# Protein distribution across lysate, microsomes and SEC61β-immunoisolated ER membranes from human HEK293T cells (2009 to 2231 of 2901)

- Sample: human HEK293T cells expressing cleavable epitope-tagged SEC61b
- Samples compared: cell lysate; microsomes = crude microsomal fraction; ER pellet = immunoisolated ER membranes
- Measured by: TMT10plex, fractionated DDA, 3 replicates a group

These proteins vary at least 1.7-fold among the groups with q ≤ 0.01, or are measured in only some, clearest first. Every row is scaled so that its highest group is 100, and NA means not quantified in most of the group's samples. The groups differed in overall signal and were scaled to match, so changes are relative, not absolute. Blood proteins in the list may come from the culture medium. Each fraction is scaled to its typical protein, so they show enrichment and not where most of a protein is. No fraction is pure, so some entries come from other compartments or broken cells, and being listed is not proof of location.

UBE2M [P61081]: cell lysate = 100, microsomes = 60, ER pellet = 42; TMEM106B [Q9NUM4]: cell lysate = 43, microsomes = 98, ER pellet = 100; ARFIP1 [P53367]: cell lysate = 100, microsomes = 69, ER pellet = 42; YLPM1 [P49750]: cell lysate = 100, microsomes = 64, ER pellet = 43; DNASE2 [O00115]: cell lysate = 49, microsomes = 60, ER pellet = 100; HNRNPM [P52272]: cell lysate = 39, microsomes = 100, ER pellet = 38; GALNT2 [Q10471]: cell lysate = 38, microsomes = 68, ER pellet = 100; MED12L [Q86YW9]: cell lysate = 78, microsomes = 100, ER pellet = 49; SNX6 [Q9UNH7]: cell lysate = 100, microsomes = 86, ER pellet = 44; ARG2 [P78540]: cell lysate = 100, microsomes = 48, ER pellet = 70; RAD18 [Q9NS91]: cell lysate = 100, microsomes = 51, ER pellet = 46; RAN [P62826]: cell lysate = 45, microsomes = 35, ER pellet = 100; SETD3 [Q86TU7]: cell lysate = 100, microsomes = 69, ER pellet = 46; TRA2B [P62995]: cell lysate = 42, microsomes = 100, ER pellet = 75; SERINC1 [Q9NRX5]: cell lysate = 38, microsomes = 92, ER pellet = 100; U2SURP [O15042]: cell lysate = 80, microsomes = 100, ER pellet = 43; VCPIP1 [Q96JH7]: cell lysate = 100, microsomes = 66, ER pellet = 43; ASCC1 [Q8N9N2]: cell lysate = 66, microsomes = 100, ER pellet = 47; ATP6V1E1 [P36543]: cell lysate = 55, microsomes = 100, ER pellet = 45.
ZNF850 [A8MQ14]: cell lysate = 39, microsomes = 100, ER pellet = 63; DNAJC8 [O75937]: cell lysate = 100, microsomes = 90, ER pellet = 43; KNL1 [Q8NG31]: cell lysate = 44, microsomes = 100, ER pellet = 94; KIF2A [O00139]: cell lysate = 100, microsomes = 67, ER pellet = 45; CCT7 [Q99832]: cell lysate = 57, microsomes = 100, ER pellet = 39; DNAJC11 [Q9NVH1]: cell lysate = 100, microsomes = 39, ER pellet = 77; MCM8 [Q9UJA3]: cell lysate = 100, microsomes = 69, ER pellet = 43; DNA2 [P51530]: cell lysate = 45, microsomes = 100, ER pellet = 64; UBTD2 [Q8WUN7]: cell lysate = 46, microsomes = 86, ER pellet = 100; CCDC59 [Q9P031]: cell lysate = 36, microsomes = 100, ER pellet = 38; ZNF397 [Q8NF99]: cell lysate = 40, microsomes = 100, ER pellet = 45; PRKD2 [Q9BZL6]: cell lysate = 46, microsomes = 82, ER pellet = 100; PNISR [Q8TF01]: cell lysate = 100, microsomes = 44, ER pellet = 54; OSBPL6 [Q9BZF3]: cell lysate = 41, microsomes = 50, ER pellet = 100; ZZEF1 [O43149]: cell lysate = 48, microsomes = 100, ER pellet = 54; E2F4 [Q16254]: cell lysate = 63, microsomes = 42, ER pellet = 100; DIDO1 [Q9BTC0]: cell lysate = 100, microsomes = 51, ER pellet = 40; FNIP1 [Q8TF40]: cell lysate = 57, microsomes = 44, ER pellet = 100; GJA1 [P17302]: cell lysate = 39, microsomes = 75, ER pellet = 100.
ZC3HAV1 [Q7Z2W4]: cell lysate = 43, microsomes = 100, ER pellet = 65; LIG3 [P49916]: cell lysate = 100, microsomes = 85, ER pellet = 47; AFF4 [Q9UHB7]: cell lysate = 100, microsomes = 61, ER pellet = 47; UBAP2L [Q14157]: cell lysate = 100, microsomes = 56, ER pellet = 39; GLYR1 [Q49A26]: cell lysate = 42, microsomes = 100, ER pellet = 42; ADD1 [P35611]: cell lysate = 100, microsomes = 72, ER pellet = 48; HDGF [P51858]: cell lysate = 80, microsomes = 100, ER pellet = 36; PPHLN1 [Q8NEY8]: cell lysate = 40, microsomes = 100, ER pellet = 41; ANAPC5 [Q9UJX4]: cell lysate = 68, microsomes = 100, ER pellet = 45; TDRKH [Q9Y2W6]: cell lysate = 100, microsomes = 39, ER pellet = 46; STRBP [Q96SI9]: cell lysate = 58, microsomes = 100, ER pellet = 40; RNF217 [Q8TC41]: cell lysate = 40, microsomes = 54, ER pellet = 100; PATL1 [Q86TB9]: cell lysate = 100, microsomes = 80, ER pellet = 39; FUS [P35637]: cell lysate = 100, microsomes = 78, ER pellet = 44; ESS2 [Q96DF8]: cell lysate = 62, microsomes = 100, ER pellet = 41; LEO1 [Q8WVC0]: cell lysate = 100, microsomes = 45, ER pellet = 85; EXOC6B [Q9Y2D4]: cell lysate = 100, microsomes = 94, ER pellet = 46; ILF2 [Q12905]: cell lysate = 54, microsomes = 100, ER pellet = 36; INTS7 [Q9NVH2]: cell lysate = 91, microsomes = 100, ER pellet = 48.
CFL2 [Q9Y281]: cell lysate = 100, microsomes = 63, ER pellet = 35; ADAR [P55265]: cell lysate = 41, microsomes = 100, ER pellet = 44; RAPGEF6 [Q8TEU7]: cell lysate = 100, microsomes = 63, ER pellet = 49; PARN [O95453]: cell lysate = 100, microsomes = 86, ER pellet = 40; CEP112 [Q8N8E3]: cell lysate = 49, microsomes = 100, ER pellet = 37; MTNAP1 [Q9BSJ5]: cell lysate = 100, microsomes = 40, ER pellet = 73; CEP95 [Q96GE4]: cell lysate = 43, microsomes = 74, ER pellet = 100; UPF2 [Q9HAU5]: cell lysate = 100, microsomes = 83, ER pellet = 40; TRIM65 [Q6PJ69]: cell lysate = 100, microsomes = 82, ER pellet = 36; CHSY1 [Q86X52]: cell lysate = 41, microsomes = 93, ER pellet = 100; TIMMDC1 [Q9NPL8]: cell lysate = 98, microsomes = 44, ER pellet = 100; INPPL1 [O15357]: cell lysate = 41, microsomes = 47, ER pellet = 100; MTX1 [Q13505]: cell lysate = 100, microsomes = 38, ER pellet = 97; KIF1A [Q12756]: cell lysate = 50, microsomes = 40, ER pellet = 100; PAPOLA [P51003]: cell lysate = 100, microsomes = 59, ER pellet = 48; TIMM13 [Q9Y5L4]: cell lysate = 96, microsomes = 45, ER pellet = 100; PGM2 [Q96G03]: cell lysate = 100, microsomes = 67, ER pellet = 36; CD151 [P48509]: cell lysate = 40, microsomes = 69, ER pellet = 100; RAD23A [P54725]: cell lysate = 100, microsomes = 73, ER pellet = 39.
GTPBP3 [Q969Y2]: cell lysate = 100, microsomes = 40, ER pellet = 35; POLG [P54098]: cell lysate = 100, microsomes = 49, ER pellet = 36; ZNF45 [Q02386]: cell lysate = 41, microsomes = 100, ER pellet = 45; DDX23 [Q9BUQ8]: cell lysate = 55, microsomes = 100, ER pellet = 45; HDGFL2 [Q7Z4V5]: cell lysate = 100, microsomes = 47, ER pellet = 49; CCDC22 [O60826]: cell lysate = 100, microsomes = 84, ER pellet = 48; ZNF468 [Q5VIY5]: cell lysate = 40, microsomes = 100, ER pellet = 49; ZBTB24 [O43167]: cell lysate = 40, microsomes = 100, ER pellet = 60; GPATCH4 [Q5T3I0]: cell lysate = 38, microsomes = 100, ER pellet = 50; SLK [Q9H2G2]: cell lysate = 100, microsomes = 59, ER pellet = 42; DCP1A [Q9NPI6]: cell lysate = 48, microsomes = 100, ER pellet = 47; RMDN3 [Q96TC7]: cell lysate = 50, microsomes = 49, ER pellet = 100; GREB1 [Q4ZG55]: cell lysate = 41, microsomes = 100, ER pellet = 84; SMC1A [Q14683]: cell lysate = 100, microsomes = 47, ER pellet = 41; KDM1A [O60341]: cell lysate = 44, microsomes = 52, ER pellet = 100; CRNKL1 [Q9BZJ0]: cell lysate = 36, microsomes = 100, ER pellet = 61; STK38L [Q9Y2H1]: cell lysate = 100, microsomes = 67, ER pellet = 44; MRS2 [Q9HD23]: cell lysate = 80, microsomes = 45, ER pellet = 100; FNBP4 [Q8N3X1]: cell lysate = 100, microsomes = 56, ER pellet = 42.
COX7A2L [O14548]: cell lysate = 100, microsomes = 43, ER pellet = 66; KIF2C [Q99661]: cell lysate = 100, microsomes = 62, ER pellet = 50; AGL [P35573]: cell lysate = 45, microsomes = 100, ER pellet = 73; ZNF267 [Q14586]: cell lysate = 41, microsomes = 100, ER pellet = 51; LAMTOR3 [Q9UHA4]: cell lysate = 41, microsomes = 100, ER pellet = 39; TALDO1 [P37837]: cell lysate = 100, microsomes = 65, ER pellet = 43; PURB [Q96QR8]: cell lysate = 41, microsomes = 100, ER pellet = 59; ZNF548 [Q8NEK5]: cell lysate = 41, microsomes = 100, ER pellet = 54; ZNF28 [P17035]: cell lysate = 41, microsomes = 100, ER pellet = 50; RTF1 [Q92541]: cell lysate = 100, microsomes = 51, ER pellet = 48; MRPL40 [Q9NQ50]: cell lysate = 100, microsomes = 46, ER pellet = 91; IFNGR1 [P15260]: cell lysate = 39, microsomes = 92, ER pellet = 100; DDX46 [Q7L014]: cell lysate = 100, microsomes = 50, ER pellet = 52; PQBP1 [O60828]: cell lysate = 100, microsomes = 84, ER pellet = 43; KDM4B [O94953]: cell lysate = 44, microsomes = 60, ER pellet = 100; NOC2L [Q9Y3T9]: cell lysate = 41, microsomes = 100, ER pellet = 45; WASHC5 [Q12768]: cell lysate = 100, microsomes = 74, ER pellet = 47; EIF2B1 [Q14232]: cell lysate = 45, microsomes = 84, ER pellet = 100; ZNF765 [Q7L2R6]: cell lysate = 41, microsomes = 100, ER pellet = 51.
NSD2 [O96028]: cell lysate = 42, microsomes = 100, ER pellet = 68; WDR82 [Q6UXN9]: cell lysate = 86, microsomes = 100, ER pellet = 45; ZNF791 [Q3KP31]: cell lysate = 41, microsomes = 100, ER pellet = 46; KIF21A [Q7Z4S6]: cell lysate = 58, microsomes = 45, ER pellet = 100; MSTO1 [Q9BUK6]: cell lysate = 100, microsomes = 54, ER pellet = 40; CEBPZ [Q03701]: cell lysate = 38, microsomes = 100, ER pellet = 68; MANEA [Q5SRI9]: cell lysate = 42, microsomes = 100, ER pellet = 93; FCHSD2 [O94868]: cell lysate = 100, microsomes = 59, ER pellet = 46; NDST1 [P52848]: cell lysate = 36, microsomes = 62, ER pellet = 100; FPGS [Q05932]: cell lysate = 100, microsomes = 38, ER pellet = 37; BRIP1 [Q9BX63]: cell lysate = 100, microsomes = 58, ER pellet = 48; NDUFAF1 [Q9Y375]: cell lysate = 100, microsomes = 40, ER pellet = 73; ZNF616 [Q08AN1]: cell lysate = 41, microsomes = 100, ER pellet = 51; MORC2 [Q9Y6X9]: cell lysate = 100, microsomes = 52, ER pellet = 40; GLMN [Q92990]: cell lysate = 100, microsomes = 67, ER pellet = 42; DAG1 [Q14118]: cell lysate = 45, microsomes = 60, ER pellet = 100; POLR2G [P62487]: cell lysate = 100, microsomes = 76, ER pellet = 42; AIP [O00170]: cell lysate = 100, microsomes = 54, ER pellet = 47; ITGA4 [P13612]: cell lysate = 47, microsomes = 63, ER pellet = 100.
TUBB [P07437]: cell lysate = 100, microsomes = 73, ER pellet = 36; POLR3A [O14802]: cell lysate = 86, microsomes = 100, ER pellet = 48; EGFR [P00533]: cell lysate = 44, microsomes = 66, ER pellet = 100; NUDT16 [Q96DE0]: cell lysate = 100, microsomes = 57, ER pellet = 41; PLRG1 [O43660]: cell lysate = 44, microsomes = 100, ER pellet = 49; NDUFC2 [O95298]: cell lysate = 99, microsomes = 40, ER pellet = 100; SRP14 [P37108]: cell lysate = 47, microsomes = 100, ER pellet = 42; TIAL1 [Q01085]: cell lysate = 100, microsomes = 65, ER pellet = 44; COX5B [P10606]: cell lysate = 100, microsomes = 45, ER pellet = 76; PHKB [Q93100]: cell lysate = 50, microsomes = 100, ER pellet = 60; SIRT1 [Q96EB6]: cell lysate = 100, microsomes = 51, ER pellet = 48; TSR1 [Q2NL82]: cell lysate = 61, microsomes = 100, ER pellet = 47; USP46 [P62068]: cell lysate = 44, microsomes = 68, ER pellet = 100; ZNF768 [Q9H5H4]: cell lysate = 47, microsomes = 100, ER pellet = 42; RBM28 [Q9NW13]: cell lysate = 42, microsomes = 100, ER pellet = 48; WNK1 [Q9H4A3]: cell lysate = 100, microsomes = 66, ER pellet = 50; HDDC2 [Q7Z4H3]: cell lysate = 49, microsomes = 100, ER pellet = 38; SPG7 [Q9UQ90]: cell lysate = 100, microsomes = 46, ER pellet = 75; GPC4 [O75487]: cell lysate = 43, microsomes = 52, ER pellet = 100.
TPD52L2 [O43399]: cell lysate = 47, microsomes = 100, ER pellet = 88; PGAM1 [P18669]: cell lysate = 100, microsomes = 57, ER pellet = 40; LETM1 [O95202]: cell lysate = 100, microsomes = 43, ER pellet = 56; CBLL1 [Q75N03]: cell lysate = 52, microsomes = 100, ER pellet = 46; ALDOA [P04075]: cell lysate = 100, microsomes = 72, ER pellet = 37; CTCF [P49711]: cell lysate = 44, microsomes = 100, ER pellet = 99; EZR [P15311]: cell lysate = 100, microsomes = 61, ER pellet = 39; GPHN [Q9NQX3]: cell lysate = 100, microsomes = 80, ER pellet = 42; RUVBL1 [Q9Y265]: cell lysate = 100, microsomes = 83, ER pellet = 43; COX5A [P20674]: cell lysate = 100, microsomes = 43, ER pellet = 53; PSMD10 [O75832]: cell lysate = 100, microsomes = 96, ER pellet = 49; NUDT9 [Q9BW91]: cell lysate = 55, microsomes = 47, ER pellet = 100; CASP8AP2 [Q9UKL3]: cell lysate = 48, microsomes = 100, ER pellet = 52; PHF20L1 [A8MW92]: cell lysate = 46, microsomes = 41, ER pellet = 100; UCHL5 [Q9Y5K5]: cell lysate = 68, microsomes = 100, ER pellet = 50; SLC25A24 [Q6NUK1]: cell lysate = 100, microsomes = 47, ER pellet = 91; EVI5L [Q96CN4]: cell lysate = 74, microsomes = 38, ER pellet = 100; NDUFS1 [P28331]: cell lysate = 100, microsomes = 46, ER pellet = 72; SLC7A2 [P52569]: cell lysate = 44, microsomes = 70, ER pellet = 100.
ASB6 [Q9NWX5]: cell lysate = 100, microsomes = 40, ER pellet = NA; DPYSL2 [Q16555]: cell lysate = 100, microsomes = 70, ER pellet = 44; VPS18 [Q9P253]: cell lysate = 100, microsomes = 90, ER pellet = 41; ZNF142 [P52746]: cell lysate = 44, microsomes = 100, ER pellet = 72; TPI1 [P60174]: cell lysate = 98, microsomes = 100, ER pellet = 44; ARPC4 [P59998]: cell lysate = 83, microsomes = 100, ER pellet = 46; TUBB4A [P04350]: cell lysate = 100, microsomes = 75, ER pellet = 39; TMEM106C [Q9BVX2]: cell lysate = 41, microsomes = 68, ER pellet = 100; PRPF31 [Q8WWY3]: cell lysate = 92, microsomes = 100, ER pellet = 48; RANBP1 [P43487]: cell lysate = 100, microsomes = 78, ER pellet = 41; TRMT6 [Q9UJA5]: cell lysate = 68, microsomes = 100, ER pellet = 46; FOXO3 [O43524]: cell lysate = 100, microsomes = 60, ER pellet = 43; MRPL4 [Q9BYD3]: cell lysate = 69, microsomes = 41, ER pellet = 100; SFXN1 [Q9H9B4]: cell lysate = 100, microsomes = 45, ER pellet = 52; CERT1 [Q9Y5P4]: cell lysate = 100, microsomes = 64, ER pellet = 48; DHX8 [Q14562]: cell lysate = 68, microsomes = 100, ER pellet = 44; PC [P11498]: cell lysate = 99, microsomes = 49, ER pellet = 100; RMND1 [Q9NWS8]: cell lysate = 100, microsomes = 40, ER pellet = 62; SOX12 [O15370]: cell lysate = 74, microsomes = 47, ER pellet = 100.
CBS [P35520]: cell lysate = 100, microsomes = 69, ER pellet = 40; UGDH [O60701]: cell lysate = 100, microsomes = 64, ER pellet = 47; NIT1 [Q86X76]: cell lysate = 100, microsomes = 65, ER pellet = 37; PRIM2 [P49643]: cell lysate = 100, microsomes = 50, ER pellet = 55; CACYBP [Q9HB71]: cell lysate = 100, microsomes = 67, ER pellet = 46; NRBP1 [Q9UHY1]: cell lysate = 100, microsomes = 61, ER pellet = 46; OPA1 [O60313]: cell lysate = 100, microsomes = 48, ER pellet = 63; PRPF8 [Q6P2Q9]: cell lysate = 45, microsomes = 100, ER pellet = 49; PLS1 [Q14651]: cell lysate = 100, microsomes = 64, ER pellet = 43; SF3B1 [O75533]: cell lysate = 45, microsomes = 100, ER pellet = 45; TFB1M [Q8WVM0]: cell lysate = 100, microsomes = 48, ER pellet = 100; NGLY1 [Q96IV0]: cell lysate = 100, microsomes = 47, ER pellet = 79; DDB1 [Q16531]: cell lysate = 100, microsomes = 85, ER pellet = 41; WDR24 [Q96S15]: cell lysate = 44, microsomes = 65, ER pellet = 100; PTGES2 [Q9H7Z7]: cell lysate = 100, microsomes = 44, ER pellet = 46; COASY [Q13057]: cell lysate = 92, microsomes = 48, ER pellet = 100; C11orf98 [E9PRG8]: cell lysate = 38, microsomes = 100, ER pellet = 63; SAMHD1 [Q9Y3Z3]: cell lysate = 100, microsomes = 61, ER pellet = 47; MRTO4 [Q9UKD2]: cell lysate = 41, microsomes = 100, ER pellet = 65.
IGSF8 [Q969P0]: cell lysate = 46, microsomes = 88, ER pellet = 100; RBM25 [P49756]: cell lysate = 100, microsomes = 59, ER pellet = 48; BYSL [Q13895]: cell lysate = 71, microsomes = 100, ER pellet = 48; GOLGA2 [Q08379]: cell lysate = 45, microsomes = 100, ER pellet = 66; DNM1 [Q05193]: cell lysate = 62, microsomes = 47, ER pellet = 100; TPM1 [P09493]: cell lysate = 100, microsomes = 92, ER pellet = 47; FRG1 [Q14331]: cell lysate = 81, microsomes = 100, ER pellet = 47; MRPL10 [Q7Z7H8]: cell lysate = 93, microsomes = 42, ER pellet = 100; RPF1 [Q9H9Y2]: cell lysate = 38, microsomes = 88, ER pellet = 100; SRP9 [P49458]: cell lysate = 58, microsomes = 100, ER pellet = 43; PHGDH [O43175]: cell lysate = 100, microsomes = 73, ER pellet = 45; MMTAG2 [Q9BU76]: cell lysate = 44, microsomes = 100, ER pellet = 68; ZNF503 [Q96F45]: cell lysate = 74, microsomes = 49, ER pellet = 100; CSDE1 [O75534]: cell lysate = 100, microsomes = 100, ER pellet = 49.